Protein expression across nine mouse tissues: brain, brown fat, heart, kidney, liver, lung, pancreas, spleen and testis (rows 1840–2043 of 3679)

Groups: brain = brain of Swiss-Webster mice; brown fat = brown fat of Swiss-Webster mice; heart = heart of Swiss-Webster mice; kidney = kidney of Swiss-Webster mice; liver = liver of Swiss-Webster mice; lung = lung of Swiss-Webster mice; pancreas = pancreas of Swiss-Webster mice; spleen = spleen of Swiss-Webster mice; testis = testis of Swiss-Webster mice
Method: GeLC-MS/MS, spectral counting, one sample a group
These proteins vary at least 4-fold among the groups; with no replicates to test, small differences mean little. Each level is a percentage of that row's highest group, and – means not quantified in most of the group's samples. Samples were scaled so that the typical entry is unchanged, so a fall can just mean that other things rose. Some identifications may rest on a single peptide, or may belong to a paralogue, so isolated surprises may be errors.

gene name,description,brain,brown fat,heart,kidney,liver,lung,pancreas,spleen,testis
Prkar2a,cAMP-dependent protein kinase type II-alpha regulatory subunit,100,45,64,46,32,85,23,17,22
Cadm4,Cell adhesion molecule 4,100,–,–,9,–,–,–,7,–
Gpd1l,Glycerol-3-phosphate dehydrogenase 1-like protein,100,50,68,57,32,36,95,47,17
Psap,Prosaposin,100,60,36,52,68,33,5,47,89
AU040829,Rho GTPase-activating protein RICH2,100,–,–,–,–,5,–,2,–
Ngef,Ephexin-1,100,–,–,–,3,–,5,–,–
Rab5a,Ras-related protein Rab-5A,100,35,64,60,36,49,36,37,25
Tubb1,Tubulin beta-1 chain,–,5,–,–,–,16,–,100,–
Msh2,DNA mismatch repair protein Msh2,6,15,8,34,36,16,5,100,94
Rbbp7,Histone-binding protein RBBP7,19,10,28,20,16,11,5,100,36
Pycard,Apoptosis-associated speck-like protein containing a CARD,9,–,28,49,7,44,68,100,28
Vcam1,Vascular cell adhesion protein 1,41,5,–,9,10,49,–,100,30
Hnrnpr,Putative uncharacterized protein,19,25,28,23,16,82,99,100,42
Itgb3,Integrin beta-3,–,10,–,3,10,19,–,100,–
LOC100047889,ATP synthase mitochondrial F1 complex assembly factor 2,22,100,76,17,39,3,5,13,19
EG628438,CPN10-like protein,60,100,84,63,88,8,91,18,53
Acot2,"Acyl-coenzyme A thioesterase 2, mitochondrial",–,100,96,40,20,14,9,25,6
Tmem143,Transmembrane protein 143,–,100,24,–,–,–,–,–,–
Serpinf2,Alpha-2-antiplasmin,–,100,80,35,36,80,18,20,33
Dhrs7b,Dehydrogenase/reductase SDR family member 7B,6,100,20,26,26,14,14,13,42
Rhot1,Mitochondrial Rho GTPase 1,60,100,44,60,20,41,14,30,33
Zadh2,Zinc-binding alcohol dehydrogenase domain-containing protein 2,19,100,56,29,39,22,45,15,36
Nppa,Natriuretic peptides A,–,–,100,3,–,5,–,–,–
Pxdn,Peroxidasin homolog,–,20,100,17,3,49,18,10,–
CYTB,Cytochrome b,–,55,100,23,7,3,–,–,3
Gpld1,Phosphatidylinositol-glycan-specific phospholipase D,9,45,100,14,26,22,–,5,6
Rnf123,E3 ubiquitin-protein ligase RNF123,28,45,100,14,7,30,27,90,47
2610507B11Rik,UPF0378 protein KIAA0100,13,–,16,40,3,3,5,–,100
Gm9816,similar to G protein pathway suppressor 1,53,25,32,32,20,50,50,30,100
Lrrc37a,hypothetical protein,–,–,–,–,–,–,5,–,100
Atxn10,Ataxin-10,72,5,28,26,3,61,32,43,100
Cul5,Cullin-5,94,30,96,43,29,69,18,65,100
Fdxr,"NADPH:adrenodoxin oxidoreductase, mitochondrial",3,50,8,12,23,6,14,43,100
Erlin2,Erlin-2,3,50,20,92,33,41,14,43,100
Nt5c2,Cytosolic purine 5'-nucleotidase,16,35,76,35,33,50,27,63,100
Lmf2,Lipase maturation factor 2,3,30,20,20,7,17,100,10,19
Pde4dip,Myomegalin,9,5,–,6,3,14,100,3,–
Slc33a1,Acetyl-coenzyme A transporter 1,–,–,–,29,13,3,100,10,11
Galk1,Galactokinase,31,20,16,58,78,47,100,50,47
Sec11c,Signal peptidase complex catalytic subunit SEC11C,–,–,–,3,13,3,100,10,3
Tbc1d8b,TBC1 domain family member 8B,9,5,8,14,52,44,100,8,25
Diap2,diaphanous homolog 2 isoform 2,35,51,40,6,16,100,78,3,53
Sod3,Extracellular superoxide dismutase [Cu-Zn],3,30,12,44,–,100,–,5,11
Serpinb9,"serine (or cysteine) proteinase inhibitor, clade B, member 9",3,10,24,41,–,100,9,28,3
Parva,Alpha-parvin,10,45,24,47,16,100,32,23,14
LOC100048397,Ras-related protein Rap-1b,57,40,40,58,43,100,18,63,39
Rras2,Ras-related protein R-Ras2,60,45,65,67,26,100,14,28,34
Tek,Angiopoietin-1 receptor,–,10,16,15,–,100,5,3,–
Dpep1,Dipeptidase 1,–,20,20,87,–,100,14,–,22
Eml2,Echinoderm microtubule-associated protein-like 2,25,20,81,32,10,100,5,18,11
Galm,Galactose mutarotase,–,26,4,100,83,6,5,5,3
Ctsa,Lysosomal protective protein,35,15,29,100,90,59,19,72,37
Dhfr,Dihydrofolate reductase,10,–,8,100,77,17,23,69,43
Npl,N-acetylneuraminate lyase,19,5,8,100,23,22,5,59,77
1300017J02Rik,Putative uncharacterized protein,3,92,82,21,100,73,9,36,26
Adi1,Acireductone dioxygenase,26,26,12,38,100,20,65,18,26
Csad,Cysteine sulfinic acid decarboxylase,–,77,–,94,100,14,14,10,–
1110020G09Rik,UPF0465 protein C5orf33 homolog,42,20,33,47,100,6,5,15,14
Pm20d1,N-fatty-acyl-amino acid synthase/hydrolase PM20D1,–,31,–,77,100,3,51,–,6
Gls2,"Glutaminase liver isoform, mitochondrial",–,–,–,3,100,–,–,–,–
Pcyt2,Ethanolamine-phosphate cytidylyltransferase,38,41,25,27,100,14,19,23,40
Xrn2,5'-3' exoribonuclease 2,6,–,4,3,13,20,14,100,68
LOC100046213,Histone H2B type 1-F/J/L,39,26,25,38,80,23,42,100,37
Cybb,NADPH oxidase 2,–,–,–,–,–,6,–,100,–
Dynll1,"Dynein light chain 1, cytoplasmic",100,26,21,59,23,51,33,23,66
Appl1,DCC-interacting protein 13-alpha,100,26,49,24,23,59,5,44,49
Wdr47,WD repeat-containing protein 47,100,–,–,–,–,3,–,–,17
Sept11,Septin-11,100,46,37,33,13,59,33,49,34
Ndrg4,Protein NDRG4,100,–,4,3,7,3,–,–,3
Dynll2,"Dynein light chain 2, cytoplasmic",100,5,25,36,13,–,5,–,11
Nisch,Nischarin,100,–,53,12,–,71,5,36,34
Adrbk1,Beta-adrenergic receptor kinase 1,100,5,–,–,–,23,–,82,–
Lphn3,Latrophilin-3,100,–,–,–,–,14,–,–,–
5430411K18Rik,UPF0493 protein KIAA1632,87,5,4,21,37,17,37,49,100
Ddx6,Probable ATP-dependent RNA helicase DDX6,58,46,21,50,34,88,70,80,100
IPI00762122,462 kDa protein,–,–,–,–,–,3,–,–,100
Sf3b2,Splicing factor 3B subunit 2,32,21,37,12,34,23,75,62,100
Col6a1,Collagen alpha-1(VI) chain,–,42,37,–,–,100,28,3,3
Tppp3,Tubulin polymerization-promoting protein family member 3,46,42,42,9,–,100,47,10,14
Cdh5,Cadherin-5,–,31,33,12,7,100,–,10,–
Nhlrc2,NHL repeat-containing protein 2,26,31,58,57,20,100,14,83,32
Ndufa3,NADH dehydrogenase [ubiquinone] 1 alpha subcomplex subunit 3,29,63,100,51,24,6,5,3,17
Cfl2,Cofilin-2,65,68,100,36,68,52,24,18,75
Atp5k,"ATP synthase subunit e, mitochondrial",52,47,100,66,34,9,38,16,20
Itih3,Inter-alpha-trypsin inhibitor heavy chain H3,36,42,100,12,61,54,–,10,20
Arl6ip5,PRA1 family protein 3,96,21,55,24,21,72,38,100,23
Xpo4,Exportin-4,7,16,17,27,27,43,33,100,41
Mllt4,Afadin,56,53,13,67,17,87,100,5,70
Abcf3,ATP-binding cassette sub-family F member 3,36,16,29,9,27,17,100,42,55
Ubb,Polyubiquitin-B,10,11,8,12,21,14,100,29,3
Rrp12,RRP12-like protein,3,–,–,12,3,9,100,61,26
LOC100047810,Transmembrane emp24 domain-containing protein 6,–,–,–,–,–,–,100,3,–
Eif2a,Eukaryotic translation initiation factor 2A,10,16,4,18,55,32,100,45,32
Klk1,Kallikrein-1,–,–,–,21,–,–,100,–,–
Ankrd17,Ankyrin repeat domain-containing protein 17,20,26,29,–,3,26,100,34,61
Gm4923,similar to ribosomal protein L27a-like,7,26,21,12,34,14,100,45,12
Dsg2,Desmoglein-2,–,–,4,–,24,–,100,–,–
Entpd5,Ectonucleoside triphosphate diphosphohydrolase 5,3,42,–,100,58,14,–,3,32
Folh1,Glutamate carboxypeptidase 2,40,–,–,100,–,–,5,–,–
Sfxn1,Sideroflexin-1,23,100,21,100,75,35,52,82,38
Aspa,Aspartoacylase,69,58,–,100,7,6,–,–,–
Pcdh24,Pcdh24 protein,3,5,–,100,3,3,–,3,3
Pmpcb,Mitochondrial-processing peptidase subunit beta,17,100,59,42,14,12,14,16,56
Bgn,Biglycan,–,100,55,15,3,75,19,8,–
Hdhd3,Haloacid dehalogenase-like hydrolase domain-containing protein 3,50,100,63,67,79,41,43,5,32
Lace1,Lactation elevated protein 1,–,100,76,15,–,–,–,–,–
Ndufa2,NADH dehydrogenase [ubiquinone] 1 alpha subcomplex subunit 2,26,100,84,42,31,17,29,11,32
LOC100044383,"Polyribonucleotide nucleotidyltransferase 1, mitochondrial",13,100,93,61,51,3,–,50,12
Faah,Fatty-acid amide hydrolase 1,43,–,–,58,100,20,5,3,41
Clpp,"ATP-dependent Clp protease proteolytic subunit, mitochondrial",70,53,93,79,100,29,38,19,18
Rbp1,Retinol-binding protein 1,83,–,21,34,100,96,5,3,53
Spata5,Spata5 protein,10,21,17,9,7,12,19,24,100
Me2,"NAD-dependent malic enzyme, mitochondrial",50,11,–,6,–,29,77,98,100
Dnahc7l,similar to hCG1779312,–,–,–,–,–,–,5,–,100
LOC674677,WD repeat domain 65,–,–,–,3,–,–,–,–,100
1700037H04Rik,UPF0687 protein C20orf27 homolog,47,58,–,9,7,12,5,19,100
Ropn1l,Ropporin-1-like protein,–,–,–,3,–,–,–,–,100
D030016E14Rik,UPF0636 protein C4orf41 homolog,80,79,34,55,69,73,43,19,100
Sgsm1,Small G protein signaling modulator 1,100,–,4,–,–,–,–,–,–
Pde10a,"cAMP and cAMP-inhibited cGMP 3',5'-cyclic phosphodiesterase 10A",100,–,–,–,–,–,–,–,9
Vps26b,Vacuolar protein sorting-associated protein 26B,100,21,13,34,21,41,14,40,18
Ttc7b,Tetratricopeptide repeat protein 7B,100,32,30,–,3,9,–,3,3
Camkk2,Calcium/calmodulin-dependent protein kinase kinase 2,100,–,–,–,–,–,–,–,3
Gak,Cyclin-G-associated kinase,100,64,13,9,10,41,19,35,30
Pkn1,Serine/threonine-protein kinase N1,13,64,64,22,21,100,39,46,42
Lpcat1,Lysophosphatidylcholine acyltransferase 1,3,–,–,–,–,100,–,8,–
Daam1,Disheveled-associated activator of morphogenesis 1,30,–,60,9,42,100,5,19,–
Serpina3g,Serine protease inhibitor A3G,3,43,73,34,56,83,24,100,18
Stom,Stomatin,–,27,47,19,11,86,–,100,48
Usp25,Ubiquitin carboxyl-terminal hydrolase 25,14,49,69,6,11,47,–,100,30
Sh3kbp1,SH3 domain-containing kinase-binding protein 1,3,11,–,–,–,12,–,100,6
Lyn,Tyrosine-protein kinase Lyn,–,16,4,3,4,59,–,100,–
Stxbp2,Syntaxin-binding protein 2,–,16,–,100,7,57,54,73,36
Uap1l1,UDP-N-acetylhexosamine pyrophosphorylase-like protein 1,10,5,9,100,7,42,39,41,9
Hspa1b,Heat shock 70 kDa protein 1B,17,11,9,100,11,57,5,16,24
Ethe1,"Persulfide dioxygenase ETHE1, mitochondrial",31,22,48,100,53,3,10,16,–
Ccdc44,Coiled-coil domain-containing protein 44,44,60,100,44,35,6,5,14,9
Abhd11,sn-1-specific diacylglycerol lipase ABHD11,27,71,100,34,28,18,10,14,15
Pmpca,Mitochondrial-processing peptidase subunit alpha,37,98,100,56,14,12,20,35,60
Kif13a,Kinesin-like protein KIF13A,3,16,100,22,39,99,39,19,18
Gmpr,GMP reductase 1,48,54,100,16,–,6,–,5,–
Jph2,Junctophilin-2,–,–,100,–,–,6,–,–,–
Pam,Peptidyl-glycine alpha-amidating monooxygenase,3,–,100,–,–,3,10,–,–
Abca8a,ABC-type organic anion transporter ABCA8A,–,71,100,19,92,96,39,–,–
1700020C11Rik,Mitochondrial 18 kDa protein,14,82,100,19,21,–,–,5,12
Myadm,Myeloid-associated differentiation marker,7,54,100,28,21,57,30,25,18
Ampd3,AMP deaminase 3,24,82,100,22,–,21,–,57,3
Wfs1,Wolframin,72,27,100,13,4,9,20,5,9
Polr2b,DNA-directed RNA polymerase II subunit RPB2,17,38,26,19,36,30,54,90,100
Gm884,Novel protein,–,–,–,–,–,–,5,–,100
Tnpo3,Transportin-3,72,38,31,31,28,45,15,87,100
Tmed9,Transmembrane emp24 domain-containing protein 9,14,11,53,41,100,81,50,44,30
1190003J15Rik,5-hydroxyisourate hydrolase,–,–,–,–,100,3,–,–,–
Guk1,Guanylate kinase,100,44,18,47,22,70,75,44,89
Llgl1,Lethal(2) giant larvae protein homolog 1,100,–,18,–,–,18,–,–,9
Camk2a,Calcium/calmodulin-dependent protein kinase type II subunit alpha,100,–,4,–,–,3,–,3,–
Atp8a1,Phospholipid-transporting ATPase IA,100,–,18,3,–,91,–,19,–
Pea15a,Astrocytic phosphoprotein PEA-15,100,33,44,51,43,85,30,22,70
Tollip,Toll-interacting protein,100,22,35,9,7,36,35,25,31
Gnal1,Guanine nucleotide-binding protein-like 1,100,11,13,25,4,21,15,36,98
Cd81,CD81 antigen,100,38,66,51,54,73,10,28,27
Camsap1,Calmodulin-regulated spectrin-associated protein 1,100,5,–,–,4,6,–,3,37
Fat1,FAT tumor suppressor homolog 1,100,–,4,22,90,18,–,6,31
Gad2,Glutamate decarboxylase 2,100,–,–,–,–,–,–,3,–
Eif4h,Eukaryotic translation initiation factor 4H,100,38,40,22,43,51,70,39,40
Gm10333,Nuclear transport factor 2,100,55,79,60,7,30,50,22,82
Sparc,SPARC,10,28,35,–,7,100,5,25,49
Itga8,Integrin alpha-8,–,–,–,13,–,100,–,3,–
Rps6ka3,Ribosomal protein S6 kinase alpha-3,–,22,53,19,–,100,15,86,46
Arrb1,Beta-arrestin-1,41,6,4,16,–,100,–,52,3
Pkn2,Serine/threonine-protein kinase N2,7,17,53,3,14,100,65,33,43
Pdlim5,PDZ and LIM domain protein 5,14,6,18,35,32,100,20,30,15
Ufm1,Ubiquitin-fold modifier 1,38,6,22,22,25,6,100,6,37
Prrc1,Protein PRRC1,24,33,18,13,18,39,100,36,12
Drg1,Developmentally-regulated GTP-binding protein 1,7,6,–,19,32,6,100,55,18
Rps21,Small ribosomal subunit protein eS21,21,33,13,29,36,18,100,22,21
Tcerg1,Transcription elongation regulator 1,48,22,40,16,25,42,100,75,83
Drg2,Developmentally-regulated GTP-binding protein 2,80,22,26,44,43,24,100,44,37
Smarcc2,SWI/SNF complex subunit SMARCC2,93,28,22,35,4,33,100,72,67
Plek,Pleckstrin,–,–,13,–,–,18,–,100,6
Psme3,Proteasome activator complex subunit 3,56,17,31,29,54,40,85,100,92
Snx5,Sorting nexin-5,24,17,18,67,18,40,60,100,31
Dnajc9,DnaJ homolog subfamily C member 9,–,–,–,6,–,15,10,100,28
Ilf2,Interleukin enhancer-binding factor 2,14,6,9,16,7,34,85,100,92
Aifm2,Ferroptosis suppressor protein 1,–,100,9,6,–,9,–,6,–
Uqcrh,"Cytochrome b-c1 complex subunit 6, mitochondrial",7,100,53,58,18,3,45,3,22
Dhrs7,Dehydrogenase/reductase SDR family member 7,24,100,76,6,40,52,86,19,46
Mupcdh,Mucin and cadherin-like protein,–,–,–,100,4,–,–,–,–
Prom1,Prominin-1,25,–,–,100,–,6,–,3,–
Ctsh,Pro-cathepsin H,–,11,–,100,66,99,–,48,19
Susd2,Sushi domain-containing protein 2,–,–,–,100,–,–,–,17,–
Osbpl8,Oxysterol-binding protein-related protein 8,70,17,40,100,22,34,15,42,50
Heatr7a,HEAT repeat containing 7A isoform 2,–,11,9,100,–,15,25,22,96
Ubr1,E3 ubiquitin-protein ligase UBR1,78,28,36,58,4,74,76,70,100
Uchl3,Ubiquitin carboxyl-terminal hydrolase isozyme L3,49,11,59,32,18,9,25,31,100
Cog1,Conserved oligomeric Golgi complex subunit 1,11,6,5,13,33,25,41,31,100
Rb1cc1,RB1-inducible coiled-coil protein 1,71,11,5,10,4,31,15,11,100
Tmem65,Transmembrane protein 65,53,57,100,16,4,9,5,3,6
Rtn2,Reticulon-2,–,57,100,3,–,41,–,9,–
Sh3bgr,SH3 domain-binding glutamic acid-rich protein,–,11,100,–,–,9,–,–,6
Hisppd1,140 kDa protein,–,–,100,–,22,6,72,23,9
Slmap,Sarcolemmal membrane-associated protein,–,11,100,13,7,12,–,17,85
Fhl2,Four and a half LIM domains protein 2,7,–,100,23,–,–,–,–,25
Mtm1,Myotubularin,–,11,100,7,15,3,5,6,–